Cecal content organic acids and anions (CE-MS, negative mode) of SPF BALB/c mice fed five diets differing in fiber

Specific-pathogen-free female BALB/c mice were kept for 40 days on one of five diets: fiber-free, fiber-rich, fiber-supplemented, inulin-supplemented, or LabDiet commercial chow. Their cecal contents were lyophilized, extracted and profiled by capillary electrophoresis–mass spectrometry in negative mode, which captures organic acids such as short-chain fatty acids, phenolic acids and bile acids. Short-chain fatty acids like butyrate and propionate are made by gut bacteria fermenting dietary fiber. Inulin is a soluble fructose polymer that these bacteria readily ferment.

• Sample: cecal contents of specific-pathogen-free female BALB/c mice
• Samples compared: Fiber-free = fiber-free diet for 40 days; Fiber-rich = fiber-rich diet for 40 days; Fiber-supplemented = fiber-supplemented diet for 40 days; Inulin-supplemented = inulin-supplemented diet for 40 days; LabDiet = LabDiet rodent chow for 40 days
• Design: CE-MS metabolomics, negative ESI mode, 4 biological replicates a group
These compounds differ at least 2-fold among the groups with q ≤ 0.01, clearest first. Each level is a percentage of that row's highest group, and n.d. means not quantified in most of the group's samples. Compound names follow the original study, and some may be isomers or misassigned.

metabolite	Fiber-free	Fiber-rich	Fiber-supplemented	Inulin-supplemented	LabDiet
Dodecanedioic acid	6	100	5	5	98
Ferulic acid	4	100	4	5	42
3-(4-Hydroxyphenyl)propionic acid	10	68	5	6	100
Sebacic acid	13	100	10	9	51
Azelaic acid	22	100	18	11	46
Malic acid	4	63	24	100	81
Glucuronic acid	8	100	19	17	58
3-Hydroxybutyric acid	19	100	16	18	89
Citric acid	8	100	5	9	80
S-Sulfocysteine	50	12	100	23	9
N-Acetylmuramic acid	16	76	12	93	100
Malonic acid	19	100	33	24	64
2-Hydroxyglutaric acid	17	60	16	100	79
Nicotinic acid	34	93	30	100	85
Cholic acid	100	25	62	71	22
Fumaric acid	16	62	42	100	86
Glyceric acid	35	100	44	91	65
Propionic acid	34	59	40	100	76
Valeric acid	100	32	78	62	85
Butyric acid	32	100	46	60	84
N-Formylmethionine	43	72	40	34	100
2-Hydroxypentanoic acid	56	100	37	51	68
Orotic acid	51	97	36	100	81

Plant-derived ferulic acid and the dicarboxylic acids sebacic, azelaic and dodecanedioic acid are highest with the fiber-rich diet and, for several of them, the chow; they stay low in the other three groups. Butyric acid is highest with the fiber-rich diet and lowest without fiber, while propionic acid peaks with inulin. Cholic acid is highest on the fiber-free diet and lowest with the fiber-rich diet and the chow.